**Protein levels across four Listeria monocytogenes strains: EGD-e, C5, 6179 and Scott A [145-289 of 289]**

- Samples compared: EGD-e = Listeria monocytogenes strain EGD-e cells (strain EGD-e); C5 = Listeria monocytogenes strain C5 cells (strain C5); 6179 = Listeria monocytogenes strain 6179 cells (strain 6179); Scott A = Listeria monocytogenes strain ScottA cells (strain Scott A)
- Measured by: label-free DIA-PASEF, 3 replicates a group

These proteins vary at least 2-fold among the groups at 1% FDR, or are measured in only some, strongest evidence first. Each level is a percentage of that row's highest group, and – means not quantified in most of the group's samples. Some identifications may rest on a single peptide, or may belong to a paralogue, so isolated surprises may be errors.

- lmo0669, Lmo0669 protein [EGD-e = 29, C5 = 70, 6179 = 100, Scott A = 96]
- cheY, Chemotaxis protein CheY [EGD-e = 20, C5 = 53, 6179 = 42, Scott A = 100]
- cbiH, CbiH protein [EGD-e = 18, C5 = 18, 6179 = 100, Scott A = 81]
- lmo0722, Lmo0722 protein [EGD-e = 26, C5 = 94, 6179 = 100, Scott A = 95]
- lmo0948, Lmo0948 protein [EGD-e = 27, C5 = 100, 6179 = 42, Scott A = 31]
- lmo2114, Lmo2114 protein [EGD-e = 74, C5 = 99, 6179 = 100, Scott A = 27]
- ssb2, Single-stranded DNA-binding protein 2 [EGD-e = 100, C5 = 27, 6179 = 25, Scott A = 21]
- lmo1079, Lmo1079 protein [EGD-e = 100, C5 = 49, 6179 = 72, Scott A = 25]
- lmo0781, Lmo0781 protein [EGD-e = 27, C5 = 55, 6179 = 100, Scott A = 57]
- lmo2748, Lmo2748 protein [EGD-e = 24, C5 = 67, 6179 = 100, Scott A = 83]
- lmo0846, Lmo0846 protein [EGD-e = 27, C5 = 100, 6179 = 20, Scott A = 82]
- lmaD, LmaD protein [EGD-e = 100, C5 = 19, 6179 = –, Scott A = –]
- uvrA, UvrABC system protein A [EGD-e = 100, C5 = 33, 6179 = 33, Scott A = 28]
- lmo2159, Lmo2159 protein [EGD-e = 33, C5 = 28, 6179 = 94, Scott A = 100]
- lmo0946, Lmo0946 protein [EGD-e = 100, C5 = 18, 6179 = 33, Scott A = 36]
- hbp1, Hemin/hemoglobin-binding protein 1 [EGD-e = 100, C5 = –, 6179 = 19, Scott A = –]
- alsS, AlsS protein [EGD-e = 100, C5 = 32, 6179 = 47, Scott A = 32]
- dat, D-alanine aminotransferase [EGD-e = 100, C5 = 87, 6179 = 74, Scott A = 30]
- lmo1035, Lmo1035 protein [EGD-e = 25, C5 = 25, 6179 = 100, Scott A = 51]
- lmo2800, Lmo2800 protein [EGD-e = 27, C5 = 58, 6179 = 100, Scott A = 38]
- lmo1699, Lmo1699 protein [EGD-e = 27, C5 = 100, 6179 = 85, Scott A = 95]
- lmo2763, Permease IIC component [EGD-e = 35, C5 = 24, 6179 = 100, Scott A = 85]
- lmo0096, PTS system mannose-specific EIIAB component [EGD-e = 55, C5 = 46, 6179 = 100, Scott A = 31]
- lmo0816, Lmo0816 protein [EGD-e = 100, C5 = –, 6179 = 28, Scott A = –]
- lmo0303, Putaive secreted, lysin rich protein [EGD-e = 100, C5 = 35, 6179 = –, Scott A = 25]
- lmo2522, Lmo2522 protein [EGD-e = 100, C5 = –, 6179 = 54, Scott A = 20]
- cbiD, Cobalt-precorrin-5B C(1)-methyltransferase [EGD-e = 30, C5 = 25, 6179 = 100, Scott A = 73]
- lmo2326, Lmo2326 protein [EGD-e = 100, C5 = 62, 6179 = 26, Scott A = –]
- lmo0543, Lmo0543 protein [EGD-e = 28, C5 = 22, 6179 = 91, Scott A = 100]
- lmo0170, Lmo0170 protein [EGD-e = 29, C5 = 72, 6179 = 92, Scott A = 100]
- secD, Multifunctional fusion protein [EGD-e = 100, C5 = 36, 6179 = 33, Scott A = 39]
- ami, Autolysin, amidase [EGD-e = 100, C5 = –, 6179 = 28, Scott A = 45]
- lmo2162, Lmo2162 protein [EGD-e = 28, C5 = 18, 6179 = 100, Scott A = 99]
- fdhD, Sulfur carrier protein FdhD [EGD-e = 37, C5 = 25, 6179 = 100, Scott A = 62]
- moaC, Cyclic pyranopterin monophosphate synthase [EGD-e = 33, C5 = 59, 6179 = 99, Scott A = 100]
- cydA, CydA protein [EGD-e = 100, C5 = 30, 6179 = 40, Scott A = 84]
- lmo0620, Lmo0620 protein [EGD-e = 100, C5 = 24, 6179 = 22, Scott A = 25]
- recA, Protein RecA [EGD-e = 100, C5 = 49, 6179 = 48, Scott A = 34]
- ltrC, Low temperature requirement C protein, also similar to B. subtilis YutG protein [EGD-e = 34, C5 = 74, 6179 = 100, Scott A = 76]
- galE, UDP-glucose 4-epimerase [EGD-e = 30, C5 = 98, 6179 = 42, Scott A = 100]
- lmo1292, Lmo1292 protein [EGD-e = 34, C5 = 61, 6179 = 100, Scott A = 78]
- hemA, Glutamyl-tRNA reductase [EGD-e = 100, C5 = 28, 6179 = 48, Scott A = 33]
- lmo0083, Lmo0083 protein [EGD-e = 23, C5 = 85, 6179 = 57, Scott A = 100]
- lmo1969, Lmo1969 protein [EGD-e = 27, C5 = –, 6179 = 100, Scott A = –]
- lmo0401, Lmo0401 protein [EGD-e = 24, C5 = 45, 6179 = 100, Scott A = 41]
- lmo2439, Lmo2439 protein [EGD-e = 63, C5 = 81, 6179 = 100, Scott A = 23]
- lmo1078, UTP--glucose-1-phosphate uridylyltransferase [EGD-e = 34, C5 = 100, 6179 = 37, Scott A = 77]
- lmo2668, Ascorbate-specific PTS system EIIA component [EGD-e = 30, C5 = 100, 6179 = 74, Scott A = 72]
- lmo2307, Uncharacterized protein [EGD-e = 100, C5 = –, 6179 = 25, Scott A = –]
- iolD, 3D-(3,5/4)-trihydroxycyclohexane-1,2-dione hydrolase [EGD-e = 28, C5 = 42, 6179 = 100, Scott A = 60]
- tal1, Probable transaldolase 1 [EGD-e = 27, C5 = 44, 6179 = 87, Scott A = 100]
- lmo2360, Transmembrane protein [EGD-e = 100, C5 = 51, 6179 = 63, Scott A = 32]
- lmo1077, Lmo1077 protein [EGD-e = 100, C5 = 18, 6179 = 49, Scott A = –]
- lmo2151, Lmo2151 protein [EGD-e = 100, C5 = 47, 6179 = 35, Scott A = 56]
- lmo0411, Lmo0411 protein [EGD-e = 27, C5 = 59, 6179 = 100, Scott A = 56]
- uvrB, UvrABC system protein B [EGD-e = 100, C5 = 42, 6179 = 49, Scott A = 37]
- lmo0644, Lmo0644 protein [EGD-e = 100, C5 = 26, 6179 = 58, Scott A = 36]
- lmo1179, Lmo1179 protein [EGD-e = 33, C5 = 33, 6179 = 100, Scott A = 63]
- rsbV, Anti-sigma-B factor antagonist [EGD-e = 38, C5 = 100, 6179 = 95, Scott A = 81]
- lmo1997, Lmo1997 protein [EGD-e = 29, C5 = 51, 6179 = 100, Scott A = 99]
- inlH, Internalin H [EGD-e = 26, C5 = 100, 6179 = 78, Scott A = 77]
- lmo2839, Lmo2839 protein [EGD-e = 38, C5 = 41, 6179 = 97, Scott A = 100]
- lmo1638, Lmo1638 protein [EGD-e = 100, C5 = 49, 6179 = 27, Scott A = 47]
- lmo2724, Lmo2724 protein [EGD-e = 27, C5 = 83, 6179 = 100, Scott A = 96]
- lmo2701, Lmo2701 protein [EGD-e = 100, C5 = 45, 6179 = 45, Scott A = 32]
- lmo0546, Lmo0546 protein [EGD-e = 39, C5 = 35, 6179 = 100, Scott A = 95]
- lmo0859, Lmo0859 protein [EGD-e = 35, C5 = 44, 6179 = 62, Scott A = 100]
- spl, Peptidoglycan lytic protein P45 [EGD-e = 100, C5 = 34, 6179 = 46, Scott A = 31]
- lmo1639, Lmo1639 protein [EGD-e = 100, C5 = 37, 6179 = 34, Scott A = 41]
- lmo0257, 3'-phosphate/5'-hydroxy nucleic acid ligase [EGD-e = 100, C5 = 32, 6179 = 34, Scott A = 41]
- lmo2660, Transketolase [EGD-e = 31, C5 = 89, 6179 = 100, Scott A = 73]
- lmo0412, Lmo0412 protein [EGD-e = 100, C5 = 19, 6179 = 56, Scott A = –]
- clpE, ATP-dependent protease [EGD-e = 100, C5 = 49, 6179 = 34, Scott A = 33]
- pyrB, Aspartate carbamoyltransferase catalytic subunit [EGD-e = 100, C5 = 37, 6179 = 36, Scott A = 45]
- hisF, Imidazole glycerol phosphate synthase subunit HisF [EGD-e = 31, C5 = 56, 6179 = 100, Scott A = 70]
- lmo2004, Lmo2004 protein [EGD-e = 41, C5 = 46, 6179 = 100, Scott A = 88]
- lmo2437, Lmo2437 protein [EGD-e = 30, C5 = 52, 6179 = 100, Scott A = 53]
- pcrA, ATP-dependent DNA helicase [EGD-e = 100, C5 = 58, 6179 = 52, Scott A = 42]
- lmo2242, methylated-DNA--[protein]-cysteine S-methyltransferase [EGD-e = 29, C5 = –, 6179 = 100, Scott A = –]
- iolC, 5-dehydro-2-deoxygluconokinase [EGD-e = 30, C5 = 49, 6179 = 100, Scott A = 73]
- lmo2675, Lmo2675 protein [EGD-e = 100, C5 = 31, 6179 = –, Scott A = –]
- rplY, Large ribosomal subunit protein bL25 [EGD-e = 41, C5 = 76, 6179 = 100, Scott A = 88]
- lmo2143, Lmo2143 protein [EGD-e = 56, C5 = 34, 6179 = 100, Scott A = 47]
- lmo1254, Alpha,alpha-phosphotrehalase [EGD-e = 53, C5 = 43, 6179 = 100, Scott A = 96]
- lmo0521, 6-phospho-beta-glucosidase [EGD-e = 44, C5 = 44, 6179 = 100, Scott A = 63]
- lmo0098, Lmo0098 protein [EGD-e = 58, C5 = 59, 6179 = 100, Scott A = 37]
- lmo0785, Lmo0785 protein [EGD-e = 48, C5 = 49, 6179 = 100, Scott A = 40]
- addA, ATP-dependent helicase/nuclease subunit A [EGD-e = 100, C5 = 48, 6179 = 49, Scott A = 46]
- lmo2637, Lmo2637 protein [EGD-e = 100, C5 = 83, 6179 = 95, Scott A = 41]
- lmo0179, Lmo0179 protein [EGD-e = 100, C5 = –, 6179 = –, Scott A = 20]
- lmo2406, Lmo2406 protein [EGD-e = 45, C5 = 35, 6179 = 100, Scott A = 81]
- lmo1180, Lmo1180 protein [EGD-e = 34, C5 = 38, 6179 = 100, Scott A = 78]
- lmo2170, Probable nitronate monooxygenase [EGD-e = 100, C5 = 51, 6179 = 83, Scott A = 42]
- lmo2133, Lmo2133 protein [EGD-e = 41, C5 = 43, 6179 = 90, Scott A = 100]
- lmo2099, Ascorbate-specific PTS system EIIA component [EGD-e = 36, C5 = 42, 6179 = 48, Scott A = 100]
- lmo2733, Lmo2733 protein [EGD-e = 49, C5 = 38, 6179 = 100, Scott A = 77]
- lmo2582, Heme sensor protein HssS [EGD-e = 36, C5 = 100, 6179 = 97, Scott A = 79]
- lmo0524, Lmo0524 protein [EGD-e = 41, C5 = 80, 6179 = 100, Scott A = 83]
- argR, Arginine repressor [EGD-e = 46, C5 = 82, 6179 = 100, Scott A = 85]
- lmo2646, Lmo2646 protein [EGD-e = 39, C5 = 100, 6179 = 36, Scott A = 39]
- lmo2007, Lmo2007 protein [EGD-e = 54, C5 = 36, 6179 = 100, Scott A = 74]
- lmo0897, Lmo0897 protein [EGD-e = 100, C5 = 51, 6179 = 51, Scott A = 44]
- lmo1255, Lmo1255 protein [EGD-e = 40, C5 = 51, 6179 = 94, Scott A = 100]
- lmo0271, Lmo0271 protein [EGD-e = 45, C5 = 98, 6179 = 68, Scott A = 100]
- kat, Catalase [EGD-e = 100, C5 = 43, 6179 = 44, Scott A = 48]
- lmo0715, Lmo0715 protein [EGD-e = –, C5 = 47, 6179 = 37, Scott A = 100]
- clpB, Chaperone protein ClpB [EGD-e = 100, C5 = 53, 6179 = 64, Scott A = 49]
- lmo1750, Lmo1750 protein [EGD-e = 38, C5 = 74, 6179 = 68, Scott A = 100]
- dltD, Protein DltD [EGD-e = 100, C5 = 78, 6179 = 63, Scott A = 43]
- cobB, NAD-dependent protein deacetylase [EGD-e = 37, C5 = 88, 6179 = 83, Scott A = 100]
- lmo1042, Molybdopterin molybdenumtransferase [EGD-e = 42, C5 = 48, 6179 = 100, Scott A = 69]
- lmo0429, Lmo0429 protein [EGD-e = 48, C5 = 47, 6179 = 100, Scott A = 89]
- addB, ATP-dependent helicase/deoxyribonuclease subunit B [EGD-e = 100, C5 = 54, 6179 = 51, Scott A = 47]
- lmo2658, Lmo2658 protein [EGD-e = 100, C5 = 70, 6179 = 47, Scott A = 56]
- proC, Pyrroline-5-carboxylate reductase [EGD-e = 74, C5 = 44, 6179 = 100, Scott A = 52]
- lmo0130, Cell wall protein Lmo0130 [EGD-e = 85, C5 = 43, 6179 = 100, Scott A = 82]
- lmo1867, Pyruvate, phosphate dikinase [EGD-e = 46, C5 = 44, 6179 = 100, Scott A = 84]
- lmo1400, Lmo1400 protein [EGD-e = 100, C5 = 43, 6179 = 84, Scott A = 40]
- lmo2003, Lmo2003 protein [EGD-e = 41, C5 = 44, 6179 = 100, Scott A = 84]
- lmo0350, Lmo0350 protein [EGD-e = –, C5 = 44, 6179 = 100, Scott A = 51]
- lmo1095, Lmo1095 protein [EGD-e = 41, C5 = 95, 6179 = 75, Scott A = 100]
- lmo2221, Lmo2221 protein [EGD-e = 100, C5 = 55, 6179 = 51, Scott A = 43]
- hisE, Phosphoribosyl-ATP pyrophosphatase [EGD-e = 41, C5 = 59, 6179 = 100, Scott A = 73]
- gcvPB, Probable glycine dehydrogenase (decarboxylating) subunit 2 [EGD-e = 48, C5 = 69, 6179 = 100, Scott A = 93]
- lmo1209, Corrinoid adenosyltransferase [EGD-e = 49, C5 = 45, 6179 = 100, Scott A = 85]
- lmo1752, Lmo1752 protein [EGD-e = 100, C5 = –, 6179 = 35, Scott A = –]
- lmo0905, Lmo0905 protein [EGD-e = 47, C5 = 68, 6179 = 100, Scott A = 90]
- lmo1726, Lmo1726 protein [EGD-e = 48, C5 = 78, 6179 = 88, Scott A = 100]
- lmo2569, Lmo2569 protein [EGD-e = 100, C5 = 44, 6179 = 70, Scott A = 73]
- lmo2583, Heme response regulator HssR [EGD-e = 48, C5 = 95, 6179 = 100, Scott A = 89]
- ftsX, Cell division protein FtsX [EGD-e = 100, C5 = 48, 6179 = 47, Scott A = 53]
- lmo0714, Flagellar motor switch protein FliG [EGD-e = –, C5 = 64, 6179 = 49, Scott A = 100]
- lmo2479, Lmo2479 protein [EGD-e = 100, C5 = 47, 6179 = 59, Scott A = 55]
- ftsY, Signal recognition particle receptor FtsY [EGD-e = 100, C5 = 65, 6179 = 54, Scott A = 48]
- lmo1728, Lmo1728 protein [EGD-e = 48, C5 = 65, 6179 = 83, Scott A = 100]
- lmo2302, Lmo2302 protein [EGD-e = 80, C5 = 100, 6179 = –, Scott A = 52]
- lmo0633, Lmo0633 protein [EGD-e = 100, C5 = –, 6179 = 70, Scott A = 49]
- lmo0395, Lmo0395 protein [EGD-e = 100, C5 = –, 6179 = 59, Scott A = –]
- lmo0770, Lmo0770 protein [EGD-e = 100, C5 = –, 6179 = 98, Scott A = –]
- lmo1061, histidine kinase [EGD-e = 100, C5 = –, 6179 = 97, Scott A = –]
- lmo2322, Gp44 [Bacteriophage A118] [EGD-e = 100, C5 = –, 6179 = –, Scott A = –]
- lmo2312, Lmo2312 protein [EGD-e = 100, C5 = –, 6179 = –, Scott A = –]
- lmo1717, type I site-specific deoxyribonuclease [EGD-e = 100, C5 = –, 6179 = –, Scott A = –]
- lmo2313, Lmo2313 protein [EGD-e = 100, C5 = –, 6179 = –, Scott A = –]
- lmo2305, Lmo2305 protein [EGD-e = 100, C5 = –, 6179 = –, Scott A = –]